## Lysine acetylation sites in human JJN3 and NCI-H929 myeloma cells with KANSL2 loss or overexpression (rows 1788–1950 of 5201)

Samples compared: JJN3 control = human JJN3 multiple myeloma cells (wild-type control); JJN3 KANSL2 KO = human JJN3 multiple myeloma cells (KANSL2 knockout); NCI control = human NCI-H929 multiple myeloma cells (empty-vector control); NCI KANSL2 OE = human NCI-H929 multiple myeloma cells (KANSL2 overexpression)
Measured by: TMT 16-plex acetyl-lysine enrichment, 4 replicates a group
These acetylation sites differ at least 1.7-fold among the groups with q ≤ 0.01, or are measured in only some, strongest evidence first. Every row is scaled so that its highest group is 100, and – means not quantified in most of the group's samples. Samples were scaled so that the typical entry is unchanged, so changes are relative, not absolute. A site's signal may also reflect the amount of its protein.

ARID1B K1641 – AT-rich interactive domain-containing protein 1B [Q8NFD5] — JJN3 control = 65, JJN3 KANSL2 KO = 100, NCI control = 41, NCI KANSL2 OE = 42
H3C15/H3-4 K80 – Histone H3.2 [Q71DI3] — JJN3 control = 41, JJN3 KANSL2 KO = 38, NCI control = 100, NCI KANSL2 OE = 93
HCLS1 K241 – Hematopoietic lineage cell-specific protein [P14317] — JJN3 control = 96, JJN3 KANSL2 KO = 100, NCI control = 45, NCI KANSL2 OE = 44
CHRAC1 K102 – Chromatin accessibility complex protein 1 [Q9NRG0] — JJN3 control = 93, JJN3 KANSL2 KO = 100, NCI control = 41, NCI KANSL2 OE = 47
SMARCC1 K846 – SWI/SNF complex subunit SMARCC1 [Q92922] — JJN3 control = 81, JJN3 KANSL2 KO = 100, NCI control = 40, NCI KANSL2 OE = 41
ENO1 K103 – Alpha-enolase [P06733] — JJN3 control = 32, JJN3 KANSL2 KO = 26, NCI control = 100, NCI KANSL2 OE = 87
MCRS1 K32 – Microspherule protein 1 [Q96EZ8] — JJN3 control = 100, JJN3 KANSL2 KO = 77, NCI control = 92, NCI KANSL2 OE = 38
KIAA0232 K341 – Uncharacterized protein KIAA0232 [Q92628] — JJN3 control = 84, JJN3 KANSL2 KO = 100, NCI control = 32, NCI KANSL2 OE = 24
RPS2 K114 – Small ribosomal subunit protein uS5 [P15880] — JJN3 control = 44, JJN3 KANSL2 KO = 50, NCI control = 97, NCI KANSL2 OE = 100
TMA7 K59 – Translation machinery-associated protein 7 [Q9Y2S6] — JJN3 control = 100, JJN3 KANSL2 KO = 87, NCI control = 43, NCI KANSL2 OE = 47
TPR K834 – Nucleoprotein TPR [P12270] — JJN3 control = 40, JJN3 KANSL2 KO = 38, NCI control = 100, NCI KANSL2 OE = 92
MCM4 K409 – DNA replication licensing factor MCM4 [P33991] — JJN3 control = 81, JJN3 KANSL2 KO = 100, NCI control = 41, NCI KANSL2 OE = 39
LANCL1 K128 – Glutathione S-transferase LANCL1 [O43813] — JJN3 control = 76, JJN3 KANSL2 KO = 33, NCI control = 100, NCI KANSL2 OE = 91
NCOA6 K1815 – Nuclear receptor coactivator 6 [Q14686] — JJN3 control = 62, JJN3 KANSL2 KO = 100, NCI control = 31, NCI KANSL2 OE = 39
NOLC1 K487 – Nucleolar and coiled-body phosphoprotein 1 [Q14978] — JJN3 control = 82, JJN3 KANSL2 KO = 100, NCI control = 43, NCI KANSL2 OE = 45
RPS23 K76 – Small ribosomal subunit protein uS12 [P62266] — JJN3 control = 36, JJN3 KANSL2 KO = 32, NCI control = 97, NCI KANSL2 OE = 100
GPS2 K99 – G protein pathway suppressor 2 [Q13227] — JJN3 control = 99, JJN3 KANSL2 KO = 100, NCI control = 35, NCI KANSL2 OE = 38
HSP90B1 K613 – Endoplasmin [P14625] — JJN3 control = 34, JJN3 KANSL2 KO = 34, NCI control = 100, NCI KANSL2 OE = 59
SET K132 – Protein SET [Q01105] — JJN3 control = 85, JJN3 KANSL2 KO = 100, NCI control = 38, NCI KANSL2 OE = 40
TXNDC5 K150 – Thioredoxin domain-containing protein 5 [Q8NBS9] — JJN3 control = 47, JJN3 KANSL2 KO = 44, NCI control = 100, NCI KANSL2 OE = 93
WDR25 K340 – WD repeat-containing protein 25 [Q64LD2] — JJN3 control = 100, JJN3 KANSL2 KO = 43, NCI control = 33, NCI KANSL2 OE = 23
SLC25A5 K166 – ADP/ATP translocase 2 [P05141] — JJN3 control = 41, JJN3 KANSL2 KO = 39, NCI control = 96, NCI KANSL2 OE = 100
PRRC2C K2885 – Protein PRRC2C [Q9Y520] — JJN3 control = 84, JJN3 KANSL2 KO = 100, NCI control = 40, NCI KANSL2 OE = 40
SFPQ K291 – Splicing factor, proline- and glutamine-rich [P23246] — JJN3 control = 47, JJN3 KANSL2 KO = 37, NCI control = 97, NCI KANSL2 OE = 100
NAA16/NAA15 K447 – N-alpha-acetyltransferase 16, NatA auxiliary subunit [Q6N069] — JJN3 control = 43, JJN3 KANSL2 KO = 34, NCI control = 100, NCI KANSL2 OE = 100
TCF20 K602 – Transcription factor 20 [Q9UGU0] — JJN3 control = 79, JJN3 KANSL2 KO = 100, NCI control = 34, NCI KANSL2 OE = 37
PTMA K103 – Prothymosin alpha [P06454] — JJN3 control = 74, JJN3 KANSL2 KO = 100, NCI control = 31, NCI KANSL2 OE = 25
HSF1 K157 – Heat shock factor protein 1 [Q00613] — JJN3 control = 100, JJN3 KANSL2 KO = 81, NCI control = 36, NCI KANSL2 OE = 40
HNRNPDL K137 – Heterogeneous nuclear ribonucleoprotein D-like [O14979] — JJN3 control = 83, JJN3 KANSL2 KO = 100, NCI control = 42, NCI KANSL2 OE = 40
RPL6 K207 – Large ribosomal subunit protein eL6 [Q02878] — JJN3 control = 40, JJN3 KANSL2 KO = 32, NCI control = 94, NCI KANSL2 OE = 100
ELAVL1 K283 – ELAV-like protein 1 [Q15717] — JJN3 control = 38, JJN3 KANSL2 KO = 32, NCI control = 100, NCI KANSL2 OE = 91
OXCT1 K455 – Succinyl-CoA:3-ketoacid coenzyme A transferase 1, mitochondrial [P55809] — JJN3 control = 96, JJN3 KANSL2 KO = 100, NCI control = 52, NCI KANSL2 OE = 46
BCAP31 K204 – B-cell receptor-associated protein 31 [P51572] — JJN3 control = 47, JJN3 KANSL2 KO = 47, NCI control = 100, NCI KANSL2 OE = 99
TPD52 K163 – Tumor protein D52 [P55327] — JJN3 control = 100, JJN3 KANSL2 KO = 98, NCI control = 41, NCI KANSL2 OE = 32
SETD2 K1123 – Histone-lysine N-methyltransferase SETD2 [Q9BYW2] — JJN3 control = 100, JJN3 KANSL2 KO = 88, NCI control = 44, NCI KANSL2 OE = 53
AGK K196 – Acylglycerol kinase, mitochondrial [Q53H12] — JJN3 control = 50, JJN3 KANSL2 KO = 33, NCI control = 96, NCI KANSL2 OE = 100
NCAPH K637 – Condensin complex subunit 2 [Q15003] — JJN3 control = 97, JJN3 KANSL2 KO = 100, NCI control = 43, NCI KANSL2 OE = 48
EPRS1 K1143 – Bifunctional glutamate/proline--tRNA ligase [P07814] — JJN3 control = 39, JJN3 KANSL2 KO = 34, NCI control = 100, NCI KANSL2 OE = 82
HNRNPU K674 – Heterogeneous nuclear ribonucleoprotein U [Q00839] — JJN3 control = 100, JJN3 KANSL2 KO = 65, NCI control = 37, NCI KANSL2 OE = 25
FKBP4 K424 – Peptidyl-prolyl cis-trans isomerase FKBP4 [Q02790] — JJN3 control = 32, JJN3 KANSL2 KO = 28, NCI control = 100, NCI KANSL2 OE = 80
NKTR K179 – NK-tumor recognition protein [P30414] — JJN3 control = 100, JJN3 KANSL2 KO = 91, NCI control = 44, NCI KANSL2 OE = 45
SLC25A20 K202 – Mitochondrial carnitine/acylcarnitine carrier protein [O43772] — JJN3 control = 44, JJN3 KANSL2 KO = 37, NCI control = 94, NCI KANSL2 OE = 100
PREB K126 – Guanine nucleotide-exchange factor SEC12 [Q9HCU5] — JJN3 control = 59, JJN3 KANSL2 KO = 41, NCI control = 96, NCI KANSL2 OE = 100
PPP6R2 K698 – Serine/threonine-protein phosphatase 6 regulatory subunit 2 [O75170] — JJN3 control = 85, JJN3 KANSL2 KO = 100, NCI control = 39, NCI KANSL2 OE = 37
STAT1 K152 – Signal transducer and activator of transcription 1-alpha/beta [P42224] — JJN3 control = 100, JJN3 KANSL2 KO = 81, NCI control = 49, NCI KANSL2 OE = 43
TRIR K146 – Telomerase RNA component interacting RNase [Q9BQ61] — JJN3 control = 69, JJN3 KANSL2 KO = 100, NCI control = 43, NCI KANSL2 OE = 43
YEATS2 K460 – YEATS domain-containing protein 2 [Q9ULM3] — JJN3 control = 70, JJN3 KANSL2 KO = 100, NCI control = 31, NCI KANSL2 OE = 35
IVD K241 – Isovaleryl-CoA dehydrogenase, mitochondrial [P26440] — JJN3 control = 35, JJN3 KANSL2 KO = 34, NCI control = 100, NCI KANSL2 OE = 90
NCL K589 – Nucleolin [P19338] — JJN3 control = 34, JJN3 KANSL2 KO = 25, NCI control = 100, NCI KANSL2 OE = 87
POLR1G K288 – DNA-directed RNA polymerase I subunit RPA34 [O15446] — JJN3 control = 86, JJN3 KANSL2 KO = 100, NCI control = 43, NCI KANSL2 OE = 49
ACADVL K639 – Very long-chain specific acyl-CoA dehydrogenase, mitochondrial [P49748] — JJN3 control = 45, JJN3 KANSL2 KO = 47, NCI control = 100, NCI KANSL2 OE = 96
COPA K4 – Coatomer subunit alpha [P53621] — JJN3 control = 51, JJN3 KANSL2 KO = 41, NCI control = 100, NCI KANSL2 OE = 100
SND1 K341 – Staphylococcal nuclease domain-containing protein 1 [Q7KZF4] — JJN3 control = 41, JJN3 KANSL2 KO = 44, NCI control = 100, NCI KANSL2 OE = 97
PCLAF K110 – PCNA-associated factor [Q15004] — JJN3 control = 56, JJN3 KANSL2 KO = 100, NCI control = 10, NCI KANSL2 OE = 27
HDLBP K846 – Vigilin [Q00341] — JJN3 control = 44, JJN3 KANSL2 KO = 40, NCI control = 86, NCI KANSL2 OE = 100
BRD8 K384 – Bromodomain-containing protein 8 [Q9H0E9] — JJN3 control = 79, JJN3 KANSL2 KO = 100, NCI control = 39, NCI KANSL2 OE = 43
SMAD4 K45 – Mothers against decapentaplegic homolog [Q13485] — JJN3 control = 78, JJN3 KANSL2 KO = 100, NCI control = 43, NCI KANSL2 OE = 50
IFI16 K34 – Gamma-interferon-inducible protein 16 [Q16666] — JJN3 control = 43, JJN3 KANSL2 KO = 31, NCI control = 100, NCI KANSL2 OE = 93
BCOR K392 – BCL-6 corepressor [Q6W2J9] — JJN3 control = 84, JJN3 KANSL2 KO = 100, NCI control = 39, NCI KANSL2 OE = 48
BAZ1B K893 – Tyrosine-protein kinase BAZ1B [Q9UIG0] — JJN3 control = 39, JJN3 KANSL2 KO = 41, NCI control = 87, NCI KANSL2 OE = 100
SLC39A7 K273 – Zinc transporter SLC39A7 [Q92504] — JJN3 control = 56, JJN3 KANSL2 KO = 42, NCI control = 100, NCI KANSL2 OE = 95
RPL12 K4 – Large ribosomal subunit protein uL11 [P30050] — JJN3 control = 73, JJN3 KANSL2 KO = 100, NCI control = 38, NCI KANSL2 OE = 40
RSL1D1 K240 – Ribosomal L1 domain-containing protein 1 [O76021] — JJN3 control = 40, JJN3 KANSL2 KO = 33, NCI control = 85, NCI KANSL2 OE = 100
HMGN3 K17 – High mobility group nucleosome-binding domain-containing protein 3 [Q15651] — JJN3 control = 41, JJN3 KANSL2 KO = 45, NCI control = 100, NCI KANSL2 OE = 73
VDAC1 K20 – Non-selective voltage-gated ion channel VDAC1 [P21796] — JJN3 control = 49, JJN3 KANSL2 KO = 46, NCI control = 92, NCI KANSL2 OE = 100
MRPL58 K174 – Large ribosomal subunit protein mL62 [Q14197] — JJN3 control = 46, JJN3 KANSL2 KO = 39, NCI control = 90, NCI KANSL2 OE = 100
LARP4 K691 – La-related protein 4 [Q71RC2] — JJN3 control = 65, JJN3 KANSL2 KO = 100, NCI control = 34, NCI KANSL2 OE = 45
RPL5 K5 – Large ribosomal subunit protein uL18 [P46777] — JJN3 control = 73, JJN3 KANSL2 KO = 100, NCI control = 35, NCI KANSL2 OE = 36
ZNF473 K148 – Zinc finger protein 473 [Q8WTR7] — JJN3 control = 100, JJN3 KANSL2 KO = 76, NCI control = 41, NCI KANSL2 OE = 34
LMAN1 K49 – Protein ERGIC-53 [P49257] — JJN3 control = 41, JJN3 KANSL2 KO = 35, NCI control = 97, NCI KANSL2 OE = 100
RPL7 K29 – Large ribosomal subunit protein uL30 [P18124] — JJN3 control = 37, JJN3 KANSL2 KO = 34, NCI control = 91, NCI KANSL2 OE = 100
PNPT1 K325 – Polyribonucleotide nucleotidyltransferase 1, mitochondrial [Q8TCS8] — JJN3 control = 40, JJN3 KANSL2 KO = 48, NCI control = 100, NCI KANSL2 OE = 97
CHD4 K304 – Chromodomain-helicase-DNA-binding protein 4 [Q14839] — JJN3 control = 100, JJN3 KANSL2 KO = 60, NCI control = 32, NCI KANSL2 OE = 36
DPF2 K216 – Zinc finger protein ubi-d4 [Q92785] — JJN3 control = 59, JJN3 KANSL2 KO = 100, NCI control = 37, NCI KANSL2 OE = 43
EED K19 – Polycomb protein EED [O75530] — JJN3 control = 91, JJN3 KANSL2 KO = 100, NCI control = 44, NCI KANSL2 OE = 44
AHDC1 K737 – Transcription factor Gibbin [Q5TGY3] — JJN3 control = 100, JJN3 KANSL2 KO = 100, NCI control = 39, NCI KANSL2 OE = 37
SUPT16H K674 – FACT complex subunit SPT16 [Q9Y5B9] — JJN3 control = 97, JJN3 KANSL2 KO = 100, NCI control = 37, NCI KANSL2 OE = 33
SEC22B K178 – Vesicle-trafficking protein SEC22b [O75396] — JJN3 control = 41, JJN3 KANSL2 KO = 27, NCI control = 100, NCI KANSL2 OE = 88
RAPGEF2 K965 – Rap guanine nucleotide exchange factor 2 [Q9Y4G8] — JJN3 control = 34, JJN3 KANSL2 KO = 33, NCI control = 100, NCI KANSL2 OE = 87
UBAP2L K109 – Ubiquitin-associated protein 2-like [Q14157] — JJN3 control = 91, JJN3 KANSL2 KO = 100, NCI control = 32, NCI KANSL2 OE = 37
ZC3H15 K171 – Zinc finger CCCH domain-containing protein 15 [Q8WU90] — JJN3 control = 32, JJN3 KANSL2 KO = 24, NCI control = 100, NCI KANSL2 OE = 59
HDGF K72 – Hepatoma-derived growth factor [P51858] — JJN3 control = 41, JJN3 KANSL2 KO = 44, NCI control = 100, NCI KANSL2 OE = 87
EEF1A2 K179 – Elongation factor 1-alpha 2 [Q05639] — JJN3 control = 33, JJN3 KANSL2 KO = 38, NCI control = 88, NCI KANSL2 OE = 100
TUBA1B/TUBA1A K336 – Tubulin alpha-1B chain [P68363] — JJN3 control = 41, JJN3 KANSL2 KO = 26, NCI control = 100, NCI KANSL2 OE = 85
RNF114 K102 – E3 ubiquitin-protein ligase RNF114 [Q9Y508] — JJN3 control = 71, JJN3 KANSL2 KO = 100, NCI control = 38, NCI KANSL2 OE = 44
MSL1 K378 – Male-specific lethal 1 homolog [Q68DK7] — JJN3 control = 89, JJN3 KANSL2 KO = 100, NCI control = 40, NCI KANSL2 OE = 41
RPL4 K320 – Large ribosomal subunit protein uL4 [P36578] — JJN3 control = 46, JJN3 KANSL2 KO = 40, NCI control = 94, NCI KANSL2 OE = 100
REPIN1 K33 – Replication initiator 1 [Q9BWE0] — JJN3 control = 90, JJN3 KANSL2 KO = 100, NCI control = 45, NCI KANSL2 OE = 44
ACAT1 K124 – Acetyl-CoA acetyltransferase, mitochondrial [P24752] — JJN3 control = 55, JJN3 KANSL2 KO = 42, NCI control = 100, NCI KANSL2 OE = 96
MRPL47 K78 – Large ribosomal subunit protein uL29m [Q9HD33] — JJN3 control = 52, JJN3 KANSL2 KO = 40, NCI control = 96, NCI KANSL2 OE = 100
PLAGL2 K82 – Zinc finger protein PLAGL2 [Q9UPG8] — JJN3 control = 39, JJN3 KANSL2 KO = 38, NCI control = 99, NCI KANSL2 OE = 100
ZCCHC3 K377 – Zinc finger CCHC domain-containing protein 3 [Q9NUD5] — JJN3 control = 100, JJN3 KANSL2 KO = 89, NCI control = 41, NCI KANSL2 OE = 39
NONO K249 – Non-POU domain-containing octamer-binding protein [Q15233] — JJN3 control = 44, JJN3 KANSL2 KO = 32, NCI control = 100, NCI KANSL2 OE = 94
PTBP1 K511 – Polypyrimidine tract-binding protein 1 [P26599] — JJN3 control = 38, JJN3 KANSL2 KO = 34, NCI control = 100, NCI KANSL2 OE = 95
TK1 K220 – Thymidine kinase, cytosolic [P04183] — JJN3 control = 100, JJN3 KANSL2 KO = 99, NCI control = 47, NCI KANSL2 OE = 46
RRM1 K496 – Ribonucleoside-diphosphate reductase large subunit [P23921] — JJN3 control = 100, JJN3 KANSL2 KO = 90, NCI control = 44, NCI KANSL2 OE = 44
SND1 K177 – Staphylococcal nuclease domain-containing protein 1 [Q7KZF4] — JJN3 control = 43, JJN3 KANSL2 KO = 39, NCI control = 97, NCI KANSL2 OE = 100
NTHL1 K48 – Endonuclease III-like protein 1 [P78549] — JJN3 control = 43, JJN3 KANSL2 KO = 32, NCI control = 77, NCI KANSL2 OE = 100
MSL2 K78 – E3 ubiquitin-protein ligase MSL2 [Q9HCI7] — JJN3 control = 100, JJN3 KANSL2 KO = 82, NCI control = 38, NCI KANSL2 OE = 36
NUP155 K890 – Nuclear pore complex protein Nup155 [O75694] — JJN3 control = 53, JJN3 KANSL2 KO = 36, NCI control = 88, NCI KANSL2 OE = 100
H1-10 K69 – Histone H1.10 [Q92522] — JJN3 control = 45, JJN3 KANSL2 KO = 42, NCI control = 100, NCI KANSL2 OE = 94
RUNX2 K238 – Runt-related transcription factor 2 [Q13950] — JJN3 control = 80, JJN3 KANSL2 KO = 100, NCI control = 47, NCI KANSL2 OE = 45
ARHGEF12 K243 – Rho guanine nucleotide exchange factor 12 [Q9NZN5] — JJN3 control = 36, JJN3 KANSL2 KO = 37, NCI control = 100, NCI KANSL2 OE = 94
RNASEL K684 – 2-5A-dependent ribonuclease [Q05823] — JJN3 control = 100, JJN3 KANSL2 KO = 63, NCI control = 39, NCI KANSL2 OE = 43
UBA2 K617 – SUMO-activating enzyme subunit 2 [Q9UBT2] — JJN3 control = 84, JJN3 KANSL2 KO = 100, NCI control = 47, NCI KANSL2 OE = 43
TRIM33 K763 – E3 ubiquitin-protein ligase TRIM33 [Q9UPN9] — JJN3 control = 57, JJN3 KANSL2 KO = 100, NCI control = 39, NCI KANSL2 OE = 43
DEPTOR K106 – DEP domain-containing mTOR-interacting protein [Q8TB45] — JJN3 control = 100, JJN3 KANSL2 KO = 81, NCI control = 43, NCI KANSL2 OE = 46
ATP5F1C K83 – ATP synthase F(1) complex subunit gamma, mitochondrial [P36542] — JJN3 control = 45, JJN3 KANSL2 KO = 45, NCI control = 100, NCI KANSL2 OE = 86
FAM32A K24 – Protein FAM32A [Q9Y421] — JJN3 control = 100, JJN3 KANSL2 KO = 92, NCI control = 40, NCI KANSL2 OE = 46
ZC3H18 K783 – Zinc finger CCCH domain-containing protein 18 [Q86VM9] — JJN3 control = 100, JJN3 KANSL2 KO = 87, NCI control = 41, NCI KANSL2 OE = 32
MYO9B K378 – Unconventional myosin-IXb [Q13459] — JJN3 control = 100, JJN3 KANSL2 KO = 100, NCI control = 44, NCI KANSL2 OE = 43
ACSL3 K363 – Long-chain-fatty-acid--CoA ligase 3 [O95573] — JJN3 control = 44, JJN3 KANSL2 KO = 41, NCI control = 96, NCI KANSL2 OE = 100
UAP1 K271 – UDP-N-acetylhexosamine pyrophosphorylase [Q16222] — JJN3 control = 33, JJN3 KANSL2 KO = 37, NCI control = 100, NCI KANSL2 OE = 78
APOL2 K73 – Apolipoprotein L2 [Q9BQE5] — JJN3 control = 83, JJN3 KANSL2 KO = 100, NCI control = 18, NCI KANSL2 OE = 22
C11orf30 K1148 – Protein EMSY [E9PMC9] — JJN3 control = 100, JJN3 KANSL2 KO = 73, NCI control = 38, NCI KANSL2 OE = 43
COPA K441 – Coatomer subunit alpha [P53621] — JJN3 control = 46, JJN3 KANSL2 KO = 44, NCI control = 100, NCI KANSL2 OE = 98
THRAP3 K481 – Thyroid hormone receptor-associated protein 3 [Q9Y2W1] — JJN3 control = 76, JJN3 KANSL2 KO = 100, NCI control = 44, NCI KANSL2 OE = 43
NDUFB4 K114 – NADH dehydrogenase [ubiquinone] 1 beta subcomplex subunit 4 [O95168] — JJN3 control = 39, JJN3 KANSL2 KO = 49, NCI control = 89, NCI KANSL2 OE = 100
RSL1D1 K145 – Ribosomal L1 domain-containing protein 1 [O76021] — JJN3 control = 42, JJN3 KANSL2 KO = 37, NCI control = 78, NCI KANSL2 OE = 100
TRAP1 K95 – Heat shock protein 75 kDa, mitochondrial [Q12931] — JJN3 control = 62, JJN3 KANSL2 KO = 34, NCI control = 90, NCI KANSL2 OE = 100
OSTF1 K3 – Osteoclast-stimulating factor 1 [Q92882] — JJN3 control = 100, JJN3 KANSL2 KO = 99, NCI control = 45, NCI KANSL2 OE = 30
KANSL1 K331 – KAT8 regulatory NSL complex subunit 1 [Q7Z3B3] — JJN3 control = 100, JJN3 KANSL2 KO = 52, NCI control = 41, NCI KANSL2 OE = 50
AK2 K181 – Adenylate kinase 2, mitochondrial [P54819] — JJN3 control = 89, JJN3 KANSL2 KO = 100, NCI control = 49, NCI KANSL2 OE = 39
CYCS K54 – Cytochrome c [P99999] — JJN3 control = 31, JJN3 KANSL2 KO = 34, NCI control = 91, NCI KANSL2 OE = 100
C1QBP K91 – Complement component 1 Q subcomponent-binding protein, mitochondrial [Q07021] — JJN3 control = 82, JJN3 KANSL2 KO = 100, NCI control = 50, NCI KANSL2 OE = 42
VIM K445 – Vimentin [P08670] — JJN3 control = 38, JJN3 KANSL2 KO = 33, NCI control = 100, NCI KANSL2 OE = 69
TES K193 – Testin [Q9UGI8] — JJN3 control = 44, JJN3 KANSL2 KO = 46, NCI control = 100, NCI KANSL2 OE = 82
PRDX1 K27 – Peroxiredoxin-1 [Q06830] — JJN3 control = 74, JJN3 KANSL2 KO = 100, NCI control = 39, NCI KANSL2 OE = 49
FARSB K88 – Phenylalanine--tRNA ligase beta subunit [Q9NSD9] — JJN3 control = 47, JJN3 KANSL2 KO = 52, NCI control = 91, NCI KANSL2 OE = 100
SEPHS1 K27 – Selenide, water dikinase 1 [P49903] — JJN3 control = 41, JJN3 KANSL2 KO = 49, NCI control = 100, NCI KANSL2 OE = 86
STMN1 K109 – Stathmin [P16949] — JJN3 control = 100, JJN3 KANSL2 KO = 94, NCI control = 40, NCI KANSL2 OE = 40
NT5C K146 – 5'(3')-deoxyribonucleotidase, cytosolic type [Q8TCD5] — JJN3 control = 93, JJN3 KANSL2 KO = 100, NCI control = 51, NCI KANSL2 OE = 43
KANSL1 K159 – KAT8 regulatory NSL complex subunit 1 [Q7Z3B3] — JJN3 control = 100, JJN3 KANSL2 KO = 70, NCI control = 41, NCI KANSL2 OE = 46
RFC1 K339 – Replication factor C subunit 1 [P35251] — JJN3 control = 100, JJN3 KANSL2 KO = 95, NCI control = 44, NCI KANSL2 OE = 51
HSPE1 K28 – 10 kDa heat shock protein, mitochondrial [P61604] — JJN3 control = 49, JJN3 KANSL2 KO = 44, NCI control = 100, NCI KANSL2 OE = 96
RPL13A K183 – Large ribosomal subunit protein uL13 [P40429] — JJN3 control = 36, JJN3 KANSL2 KO = 39, NCI control = 100, NCI KANSL2 OE = 99
NAXE K269 – NAD(P)H-hydrate epimerase [Q8NCW5] — JJN3 control = 42, JJN3 KANSL2 KO = 45, NCI control = 100, NCI KANSL2 OE = 85
CAPZA1 K19 – F-actin-capping protein subunit alpha-1 [P52907] — JJN3 control = 100, JJN3 KANSL2 KO = 88, NCI control = 44, NCI KANSL2 OE = 42
UBA1 K125 – Ubiquitin-like modifier-activating enzyme 1 [P22314] — JJN3 control = 50, JJN3 KANSL2 KO = 46, NCI control = 100, NCI KANSL2 OE = 90
COMTD1 K155 – Catechol O-methyltransferase domain-containing protein 1 [Q86VU5] — JJN3 control = 43, JJN3 KANSL2 KO = 39, NCI control = 100, NCI KANSL2 OE = 96
NIPSNAP1 K146 – Protein NipSnap homolog 1 [Q9BPW8] — JJN3 control = 47, JJN3 KANSL2 KO = 39, NCI control = 100, NCI KANSL2 OE = 89
ZNF48 K166 – Zinc finger protein 48 [Q96MX3] — JJN3 control = 100, JJN3 KANSL2 KO = 81, NCI control = 40, NCI KANSL2 OE = 43
RAD50 K458 – DNA repair protein RAD50 [Q92878] — JJN3 control = 52, JJN3 KANSL2 KO = 40, NCI control = 100, NCI KANSL2 OE = 99
COA6 K110 – Cytochrome c oxidase assembly factor 6 homolog [Q5JTJ3] — JJN3 control = 47, JJN3 KANSL2 KO = 33, NCI control = 100, NCI KANSL2 OE = 97
P4HB K385 – Protein disulfide-isomerase [P07237] — JJN3 control = 25, JJN3 KANSL2 KO = 33, NCI control = 100, NCI KANSL2 OE = 95
SYNRG K1079 – Synergin gamma [Q9UMZ2] — JJN3 control = 100, JJN3 KANSL2 KO = 87, NCI control = 44, NCI KANSL2 OE = 40
UIMC1 K382 – BRCA1-A complex subunit RAP80 [Q96RL1] — JJN3 control = 88, JJN3 KANSL2 KO = 100, NCI control = 45, NCI KANSL2 OE = 47
PLA2G4A K746 – Cytosolic phospholipase A2 [P47712] — JJN3 control = 82, JJN3 KANSL2 KO = 100, NCI control = 40, NCI KANSL2 OE = 47
TPM3 K218 – Tropomyosin alpha-3 chain [P06753] — JJN3 control = 34, JJN3 KANSL2 KO = 42, NCI control = 80, NCI KANSL2 OE = 100
EIF3L K534 – Eukaryotic translation initiation factor 3 subunit L [Q9Y262] — JJN3 control = 36, JJN3 KANSL2 KO = 37, NCI control = 100, NCI KANSL2 OE = 87
SLC25A3 K295 – Solute carrier family 25 member 3 [Q00325] — JJN3 control = 43, JJN3 KANSL2 KO = 31, NCI control = 94, NCI KANSL2 OE = 100
SAE1 K4 – SUMO-activating enzyme subunit 1 [Q9UBE0] — JJN3 control = 84, JJN3 KANSL2 KO = 100, NCI control = 27, NCI KANSL2 OE = 32
HIBCH K358 – 3-hydroxyisobutyryl-CoA hydrolase, mitochondrial [Q6NVY1] — JJN3 control = 47, JJN3 KANSL2 KO = 46, NCI control = 100, NCI KANSL2 OE = 97
HMGN3 K13 – High mobility group nucleosome-binding domain-containing protein 3 [Q15651] — JJN3 control = 44, JJN3 KANSL2 KO = 43, NCI control = 100, NCI KANSL2 OE = 72
CARS1 K726 – Cysteine--tRNA ligase, cytoplasmic [P49589] — JJN3 control = 39, JJN3 KANSL2 KO = 59, NCI control = 100, NCI KANSL2 OE = 90
PRPF40B K838 – Pre-mRNA-processing factor 40 homolog B [Q6NWY9] — JJN3 control = 60, JJN3 KANSL2 KO = 45, NCI control = 89, NCI KANSL2 OE = 100
MX1 K119 – Interferon-induced GTP-binding protein Mx1 [P20591] — JJN3 control = 37, JJN3 KANSL2 KO = 36, NCI control = 96, NCI KANSL2 OE = 100
PSAT1 K110 – Phosphoserine aminotransferase [Q9Y617] — JJN3 control = 100, JJN3 KANSL2 KO = 89, NCI control = 55, NCI KANSL2 OE = 35
RPL3 K300 – Large ribosomal subunit protein uL3 [P39023] — JJN3 control = 45, JJN3 KANSL2 KO = 37, NCI control = 84, NCI KANSL2 OE = 100
ACADVL K278 – Very long-chain specific acyl-CoA dehydrogenase, mitochondrial [P49748] — JJN3 control = 36, JJN3 KANSL2 KO = 41, NCI control = 100, NCI KANSL2 OE = 69
KANSL1 K600 – KAT8 regulatory NSL complex subunit 1 [Q7Z3B3] — JJN3 control = 100, JJN3 KANSL2 KO = 64, NCI control = 47, NCI KANSL2 OE = 42
KPNA6 K457 – Importin subunit alpha-7 [O60684] — JJN3 control = 48, JJN3 KANSL2 KO = 40, NCI control = 78, NCI KANSL2 OE = 100
BOLA2 K47 – BolA-like protein 2 [Q9H3K6] — JJN3 control = 100, JJN3 KANSL2 KO = 99, NCI control = 39, NCI KANSL2 OE = 44